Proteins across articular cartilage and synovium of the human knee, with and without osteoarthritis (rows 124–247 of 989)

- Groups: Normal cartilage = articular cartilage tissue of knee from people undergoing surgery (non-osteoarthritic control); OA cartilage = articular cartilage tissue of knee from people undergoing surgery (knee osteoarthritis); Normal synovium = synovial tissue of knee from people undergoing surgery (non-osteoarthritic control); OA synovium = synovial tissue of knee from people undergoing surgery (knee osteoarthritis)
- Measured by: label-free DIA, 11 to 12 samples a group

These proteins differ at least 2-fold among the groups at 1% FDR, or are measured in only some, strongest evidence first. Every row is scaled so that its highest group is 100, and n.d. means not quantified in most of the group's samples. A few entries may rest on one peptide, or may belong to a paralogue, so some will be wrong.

- HK3 (Hexokinase-3) [P52790] [Normal cartilage = 21, OA cartilage = 23, Normal synovium = 49, OA synovium = 100]
- NCEH1 (Neutral cholesterol ester hydrolase 1) [Q6PIU2] [Normal cartilage = 26, OA cartilage = 29, Normal synovium = 59, OA synovium = 100]
- TNFSF13 (Tumor necrosis factor ligand superfamily member 13) [O75888] [Normal cartilage = 100, OA cartilage = 71, Normal synovium = 22, OA synovium = 17]
- ITIH4 (Inter-alpha-trypsin inhibitor heavy chain H4) [Q14624] [Normal cartilage = 78, OA cartilage = 100, Normal synovium = 24, OA synovium = 18]
- CLEC3B (Tetranectin) [P05452] [Normal cartilage = 100, OA cartilage = 91, Normal synovium = 27, OA synovium = 21]
- ARHGAP18 (Rho GTPase-activating protein 18) [Q8N392] [Normal cartilage = 35, OA cartilage = 39, Normal synovium = 67, OA synovium = 100]
- SERPINF2 (Alpha-2-antiplasmin) [P08697] [Normal cartilage = 67, OA cartilage = 100, Normal synovium = 39, OA synovium = 19]
- PGLYRP2 (N-acetylmuramoyl-L-alanine amidase) [Q96PD5] [Normal cartilage = 95, OA cartilage = 100, Normal synovium = 44, OA synovium = 22]
- SERPINA10 (Protein Z-dependent protease inhibitor) [Q9UK55] [Normal cartilage = 80, OA cartilage = 100, Normal synovium = 28, OA synovium = 19]
- MYOC (Myocilin) [Q99972] [Normal cartilage = 7, OA cartilage = 11, Normal synovium = 100, OA synovium = 10]
- COL5A1 (Collagen alpha-1(V) chain) [P20908] [Normal cartilage = 74, OA cartilage = 100, Normal synovium = 33, OA synovium = 19]
- IGKV4-1 (Immunoglobulin kappa variable 4-1) [P06312] [Normal cartilage = 80, OA cartilage = 100, Normal synovium = 39, OA synovium = 20]
- LIN7C (Protein lin-7 homolog C) [Q9NUP9] [Normal cartilage = 100, OA cartilage = 82, Normal synovium = 45, OA synovium = 39]
- IGHV2-26 (Immunoglobulin heavy variable 2-26) [A0A0B4J1V2] [Normal cartilage = 77, OA cartilage = 100, Normal synovium = 36, OA synovium = 21]
- C1QA (Complement C1q subcomponent subunit A) [P02745] [Normal cartilage = 100, OA cartilage = 78, Normal synovium = 34, OA synovium = 21]
- PTGIS (Prostacyclin synthase) [Q16647] [Normal cartilage = 51, OA cartilage = 53, Normal synovium = 100, OA synovium = 19]
- F10 (Coagulation factor X) [P00742] [Normal cartilage = 99, OA cartilage = 100, Normal synovium = 32, OA synovium = 29]
- F2 (Prothrombin) [P00734] [Normal cartilage = 85, OA cartilage = 100, Normal synovium = 38, OA synovium = 26]
- KIAA1671 (Uncharacterized protein KIAA1671) [Q9BY89] [Normal cartilage = 99, OA cartilage = 100, Normal synovium = 40, OA synovium = 28]
- NIBAN1 (Protein Niban 1) [Q9BZQ8] [Normal cartilage = 39, OA cartilage = 36, Normal synovium = 100, OA synovium = 60]
- MB (Myoglobin) [P02144] [Normal cartilage = 11, OA cartilage = 5, Normal synovium = 100, OA synovium = 24]
- FAT1 (Protocadherin Fat 1) [Q14517] [Normal cartilage = 100, OA cartilage = 89, Normal synovium = 55, OA synovium = 30]
- ABHD5 (1-acylglycerol-3-phosphate O-acyltransferase ABHD5) [Q8WTS1] [Normal cartilage = 100, OA cartilage = 68, Normal synovium = 35, OA synovium = 13]
- PLIN1 (Perilipin-1) [O60240] [Normal cartilage = 100, OA cartilage = 66, Normal synovium = 66, OA synovium = 6]
- F5 (Coagulation factor V) [P12259] [Normal cartilage = 71, OA cartilage = 100, Normal synovium = 27, OA synovium = 20]
- MXRA5 (Matrix-remodeling-associated protein 5) [Q9NR99] [Normal cartilage = 94, OA cartilage = 100, Normal synovium = 53, OA synovium = 18]
- GPRC5C (G-protein coupled receptor family C group 5 member C) [Q9NQ84] [Normal cartilage = 70, OA cartilage = 100, Normal synovium = 26, OA synovium = 17]
- CD200 (OX-2 membrane glycoprotein) [P41217] [Normal cartilage = 82, OA cartilage = 100, Normal synovium = 30, OA synovium = 21]
- IGFBP5 (Insulin-like growth factor-binding protein 5) [P24593] [Normal cartilage = 100, OA cartilage = 99, Normal synovium = 27, OA synovium = 23]
- HPR (Haptoglobin-related protein) [P00739] [Normal cartilage = 88, OA cartilage = 100, Normal synovium = 34, OA synovium = 22]
- BAG2 (BAG family molecular chaperone regulator 2) [O95816] [Normal cartilage = 40, OA cartilage = 41, Normal synovium = 100, OA synovium = 93]
- C9 (Complement component C9) [P02748] [Normal cartilage = 79, OA cartilage = 100, Normal synovium = 29, OA synovium = 15]
- EIF1AX (Eukaryotic translation initiation factor 1A, X-chromosomal) [P47813] [Normal cartilage = 41, OA cartilage = 54, Normal synovium = 83, OA synovium = 100]
- CTSG (Cathepsin G) [P08311] [Normal cartilage = 10, OA cartilage = 12, Normal synovium = 100, OA synovium = 91]
- ACTG1 (Actin, cytoplasmic 2) [P63261] [Normal cartilage = 4, OA cartilage = n.d., Normal synovium = 12, OA synovium = 100]
- TGFB1 (Transforming growth factor beta-1 proprotein) [P01137] [Normal cartilage = 80, OA cartilage = 100, Normal synovium = 33, OA synovium = 35]
- AOX1 (Aldehyde oxidase) [Q06278] [Normal cartilage = 29, OA cartilage = 32, Normal synovium = 100, OA synovium = 70]
- COL22A1 (Collagen alpha-1(XXII) chain) [Q8NFW1] [Normal cartilage = 90, OA cartilage = 100, Normal synovium = n.d., OA synovium = 28]
- NRP2 (Neuropilin-2) [O60462] [Normal cartilage = 100, OA cartilage = 96, Normal synovium = 39, OA synovium = 39]
- CD248 (Endosialin) [Q9HCU0] [Normal cartilage = 27, OA cartilage = 29, Normal synovium = 100, OA synovium = 74]
- TNNT3 (Troponin T, fast skeletal muscle) [P45378] [Normal cartilage = 100, OA cartilage = 16, Normal synovium = 9, OA synovium = 8]
- SOD3 (Extracellular superoxide dismutase [Cu-Zn]) [P08294] [Normal cartilage = 100, OA cartilage = 67, Normal synovium = 34, OA synovium = 13]
- CYRIA (CYFIP-related Rac1 interactor A) [Q9H0Q0] [Normal cartilage = 29, OA cartilage = 29, Normal synovium = 57, OA synovium = 100]
- IGHG2 (Immunoglobulin heavy constant gamma 2) [P01859] [Normal cartilage = 100, OA cartilage = 97, Normal synovium = 50, OA synovium = 21]
- ENTPD3 (Ectonucleoside triphosphate diphosphohydrolase 3) [O75355] [Normal cartilage = 100, OA cartilage = 79, Normal synovium = 32, OA synovium = 29]
- CHL1 (Neural cell adhesion molecule L1-like protein) [O00533] [Normal cartilage = 86, OA cartilage = 100, Normal synovium = 53, OA synovium = 20]
- DCN (Decorin) [P07585] [Normal cartilage = 100, OA cartilage = 68, Normal synovium = 47, OA synovium = 15]
- C4BPA (C4b-binding protein alpha chain) [P04003] [Normal cartilage = 72, OA cartilage = 100, Normal synovium = 30, OA synovium = 19]
- ALOX5 (Polyunsaturated fatty acid 5-lipoxygenase) [P09917] [Normal cartilage = 27, OA cartilage = 32, Normal synovium = 61, OA synovium = 100]
- IGFALS (Insulin-like growth factor-binding protein complex acid labile subunit) [P35858] [Normal cartilage = 97, OA cartilage = 100, Normal synovium = 39, OA synovium = 25]
- EPB41L3 (Band 4.1-like protein 3) [Q9Y2J2] [Normal cartilage = 42, OA cartilage = 49, Normal synovium = 100, OA synovium = 100]
- IGFBP3 (Insulin-like growth factor-binding protein 3) [P17936] [Normal cartilage = 100, OA cartilage = 99, Normal synovium = 31, OA synovium = 29]
- C4B (Complement C4-B) [P0C0L5] [Normal cartilage = 71, OA cartilage = 100, Normal synovium = 30, OA synovium = 16]
- NEDD8 (Ubiquitin-like protein NEDD8) [Q15843] [Normal cartilage = 23, OA cartilage = 23, Normal synovium = 60, OA synovium = 100]
- CKM (Creatine kinase M-type) [P06732] [Normal cartilage = 21, OA cartilage = 6, Normal synovium = 100, OA synovium = 29]
- ITIH3 (Inter-alpha-trypsin inhibitor heavy chain H3) [Q06033] [Normal cartilage = 92, OA cartilage = 100, Normal synovium = 31, OA synovium = 19]
- F11 (Coagulation factor XI) [P03951] [Normal cartilage = 100, OA cartilage = 77, Normal synovium = 37, OA synovium = 21]
- SEMA3E (Semaphorin-3E) [O15041] [Normal cartilage = 79, OA cartilage = 100, Normal synovium = 12, OA synovium = 10]
- APOA4 (Apolipoprotein A-IV) [P06727] [Normal cartilage = 98, OA cartilage = 100, Normal synovium = 52, OA synovium = 22]
- RGN (Regucalcin) [Q15493] [Normal cartilage = 89, OA cartilage = 100, Normal synovium = 32, OA synovium = 38]
- FNDC1 (Fibronectin type III domain-containing protein 1) [Q4ZHG4] [Normal cartilage = 34, OA cartilage = 42, Normal synovium = 100, OA synovium = 14]
- CPA3 (Mast cell carboxypeptidase A) [P15088] [Normal cartilage = 9, OA cartilage = 12, Normal synovium = 100, OA synovium = 36]
- ANK2 (Ankyrin-2) [Q01484] [Normal cartilage = 39, OA cartilage = 38, Normal synovium = 100, OA synovium = 60]
- C6 (Complement component C6) [P13671] [Normal cartilage = 100, OA cartilage = 98, Normal synovium = 41, OA synovium = 23]
- DYNC1I1 (Cytoplasmic dynein 1 intermediate chain 1) [O14576] [Normal cartilage = 100, OA cartilage = 94, Normal synovium = n.d., OA synovium = 35]
- IGLV3-10 (Immunoglobulin lambda variable 3-10) [A0A075B6K4] [Normal cartilage = 82, OA cartilage = 100, Normal synovium = 27, OA synovium = 21]
- CLIC5 (Chloride intracellular channel protein 5) [Q9NZA1] [Normal cartilage = 21, OA cartilage = 26, Normal synovium = 32, OA synovium = 100]
- IGKV1-8 (Immunoglobulin kappa variable 1-8) [A0A0C4DH67] [Normal cartilage = 100, OA cartilage = 95, Normal synovium = 31, OA synovium = 19]
- PYCARD (Apoptosis-associated speck-like protein containing a CARD) [Q9ULZ3] [Normal cartilage = 38, OA cartilage = 33, Normal synovium = 66, OA synovium = 100]
- ADH1B (All-trans-retinol dehydrogenase [NAD(+)] ADH1B) [P00325] [Normal cartilage = 100, OA cartilage = 68, Normal synovium = 35, OA synovium = 9]
- LTBP1 (Latent-transforming growth factor beta-binding protein 1) [Q14766] [Normal cartilage = 100, OA cartilage = 87, Normal synovium = 47, OA synovium = 25]
- CD163 (Scavenger receptor cysteine-rich type 1 protein M130) [Q86VB7] [Normal cartilage = 34, OA cartilage = 37, Normal synovium = 76, OA synovium = 100]
- GLO1 (Lactoylglutathione lyase) [Q04760] [Normal cartilage = 100, OA cartilage = 70, Normal synovium = 42, OA synovium = 29]
- C4A (Complement C4-A) [P0C0L4] [Normal cartilage = 68, OA cartilage = 100, Normal synovium = 30, OA synovium = 19]
- GJA1 (Gap junction alpha-1 protein) [P17302] [Normal cartilage = 83, OA cartilage = 100, Normal synovium = 38, OA synovium = 36]
- TUBA1A (Tubulin alpha-1A chain) [Q71U36] [Normal cartilage = 22, OA cartilage = 32, Normal synovium = 100, OA synovium = 86]
- APOL1 (Apolipoprotein L1) [O14791] [Normal cartilage = 81, OA cartilage = 100, Normal synovium = 34, OA synovium = 23]
- IGLV1-47 (Immunoglobulin lambda variable 1-47) [P01700] [Normal cartilage = 100, OA cartilage = 97, Normal synovium = 44, OA synovium = 25]
- ITIH2 (Inter-alpha-trypsin inhibitor heavy chain H2) [P19823] [Normal cartilage = 100, OA cartilage = 95, Normal synovium = 42, OA synovium = 27]
- TBXAS1 (Thromboxane-A synthase) [P24557] [Normal cartilage = 39, OA cartilage = 39, Normal synovium = 65, OA synovium = 100]
- DCLK1 (Serine/threonine-protein kinase DCLK1) [O15075] [Normal cartilage = 31, OA cartilage = 31, Normal synovium = 100, OA synovium = 87]
- MYO1D (Unconventional myosin-Id) [O94832] [Normal cartilage = 84, OA cartilage = 100, Normal synovium = 65, OA synovium = 34]
- HPGDS (Hematopoietic prostaglandin D synthase) [O60760] [Normal cartilage = 33, OA cartilage = 31, Normal synovium = 93, OA synovium = 100]
- PROZ (Vitamin K-dependent protein Z) [P22891] [Normal cartilage = 86, OA cartilage = 100, Normal synovium = 36, OA synovium = 21]
- PTPRM (Receptor-type tyrosine-protein phosphatase mu) [P28827] [Normal cartilage = 100, OA cartilage = 91, Normal synovium = 49, OA synovium = 38]
- IGLC7 (Immunoglobulin lambda constant 7) [A0M8Q6] [Normal cartilage = 90, OA cartilage = 100, Normal synovium = 43, OA synovium = 22]
- MARCKS (Myristoylated alanine-rich C-kinase substrate) [P29966] [Normal cartilage = 100, OA cartilage = 97, Normal synovium = 28, OA synovium = 30]
- CD109 (CD109 antigen) [Q6YHK3] [Normal cartilage = 94, OA cartilage = 100, Normal synovium = 47, OA synovium = 31]
- CHI3L1 (Chitinase-3-like protein 1) [P36222] [Normal cartilage = 100, OA cartilage = 64, Normal synovium = 26, OA synovium = 22]
- PDGFRL (Platelet-derived growth factor receptor-like protein) [Q15198] [Normal cartilage = 80, OA cartilage = 100, Normal synovium = 37, OA synovium = 20]
- PLG (Plasminogen) [P00747] [Normal cartilage = 73, OA cartilage = 100, Normal synovium = 34, OA synovium = 21]
- LPCAT2 (Lysophosphatidylcholine acyltransferase 2) [Q7L5N7] [Normal cartilage = 39, OA cartilage = 40, Normal synovium = 95, OA synovium = 100]
- IGHV3-49 (Immunoglobulin heavy variable 3-49) [A0A0A0MS15] [Normal cartilage = 78, OA cartilage = 100, Normal synovium = 37, OA synovium = 25]
- CHCHD2P9/CHCHD2 (Putative coiled-coil-helix-coiled-coil-helix domain-containing protein CHCHD2P9, mitochondrial) [Q5T1J5] [Normal cartilage = 92, OA cartilage = 100, Normal synovium = 28, OA synovium = 12]
- SUMO1 (Small ubiquitin-related modifier 1) [P63165] [Normal cartilage = 30, OA cartilage = 19, Normal synovium = 71, OA synovium = 100]
- CRABP2 (Cellular retinoic acid-binding protein 2) [P29373] [Normal cartilage = 27, OA cartilage = 38, Normal synovium = 100, OA synovium = 28]
- ATP1B1 (Sodium/potassium-transporting ATPase subunit beta-1) [P05026] [Normal cartilage = 93, OA cartilage = 100, Normal synovium = 32, OA synovium = 28]
- C4BPB (C4b-binding protein beta chain) [P20851] [Normal cartilage = 92, OA cartilage = 100, Normal synovium = 35, OA synovium = 24]
- IGKV3-7 (Probable non-functional immunoglobulin kappa variable 3-7) [A0A075B6H7] [Normal cartilage = 89, OA cartilage = 100, Normal synovium = 41, OA synovium = 22]
- GPM6B (Neuronal membrane glycoprotein M6-b) [Q13491] [Normal cartilage = 79, OA cartilage = 100, Normal synovium = 35, OA synovium = 25]
- CPB2 (Carboxypeptidase B2) [Q96IY4] [Normal cartilage = 91, OA cartilage = 100, Normal synovium = 40, OA synovium = 21]
- JCHAIN (Immunoglobulin J chain) [P01591] [Normal cartilage = 100, OA cartilage = 98, Normal synovium = 37, OA synovium = 18]
- CDH11 (Cadherin-11) [P55287] [Normal cartilage = 100, OA cartilage = 100, Normal synovium = 51, OA synovium = 44]
- ADARB1 (Double-stranded RNA-specific editase 1) [P78563] [Normal cartilage = 99, OA cartilage = 100, Normal synovium = 57, OA synovium = 44]
- CISD1 (CDGSH iron-sulfur domain-containing protein 1) [Q9NZ45] [Normal cartilage = 39, OA cartilage = 39, Normal synovium = 66, OA synovium = 100]
- APOH (Beta-2-glycoprotein 1) [P02749] [Normal cartilage = 78, OA cartilage = 100, Normal synovium = 37, OA synovium = 31]
- UBE2I (SUMO-conjugating enzyme UBC9) [P63279] [Normal cartilage = 29, OA cartilage = 20, Normal synovium = 53, OA synovium = 100]
- AP2A2 (AP-2 complex subunit alpha-2) [O94973] [Normal cartilage = 41, OA cartilage = 41, Normal synovium = 87, OA synovium = 100]
- PODN (Podocan) [Q7Z5L7] [Normal cartilage = 23, OA cartilage = 21, Normal synovium = 100, OA synovium = 23]
- CSPG4 (Chondroitin sulfate proteoglycan 4) [Q6UVK1] [Normal cartilage = 100, OA cartilage = 98, Normal synovium = 43, OA synovium = 36]
- RSU1 (Ras suppressor protein 1) [Q15404] [Normal cartilage = 100, OA cartilage = 58, Normal synovium = 64, OA synovium = 24]
- PPIA (Peptidyl-prolyl cis-trans isomerase A) [P62937] [Normal cartilage = 21, OA cartilage = 20, Normal synovium = 34, OA synovium = 100]
- GPC1 (Glypican-1) [P35052] [Normal cartilage = 100, OA cartilage = 89, Normal synovium = 46, OA synovium = 26]
- HARS1 (Histidine--tRNA ligase, cytoplasmic) [P12081] [Normal cartilage = 25, OA cartilage = 20, Normal synovium = 48, OA synovium = 100]
- IL18 (Interleukin-18) [Q14116] [Normal cartilage = 31, OA cartilage = 38, Normal synovium = 51, OA synovium = 100]
- IGKC (Immunoglobulin kappa constant) [P01834] [Normal cartilage = 79, OA cartilage = 100, Normal synovium = 44, OA synovium = 23]
- SDC1 (Syndecan-1) [P18827] [Normal cartilage = 100, OA cartilage = 87, Normal synovium = 25, OA synovium = 17]
- FIBIN (Fin bud initiation factor homolog) [Q8TAL6] [Normal cartilage = 100, OA cartilage = 54, Normal synovium = 13, OA synovium = n.d.]
- DSG2 (Desmoglein-2) [Q14126] [Normal cartilage = 74, OA cartilage = 100, Normal synovium = 49, OA synovium = 20]
- STEAP4 (Metalloreductase STEAP4) [Q687X5] [Normal cartilage = 26, OA cartilage = 40, Normal synovium = 67, OA synovium = 100]
- FAU (Ubiquitin-like FUBI-ribosomal protein eS30 fusion protein) [P62861] [Normal cartilage = 97, OA cartilage = 100, Normal synovium = 30, OA synovium = 23]
- PEPD (Xaa-Pro dipeptidase) [P12955] [Normal cartilage = 91, OA cartilage = 100, Normal synovium = 62, OA synovium = 32]
- IDH1 (Isocitrate dehydrogenase [NADP] cytoplasmic) [O75874] [Normal cartilage = 100, OA cartilage = 86, Normal synovium = 41, OA synovium = 35]
- GLIPR2 (Golgi-associated plant pathogenesis-related protein 1) [Q9H4G4] [Normal cartilage = 31, OA cartilage = 30, Normal synovium = 100, OA synovium = 58]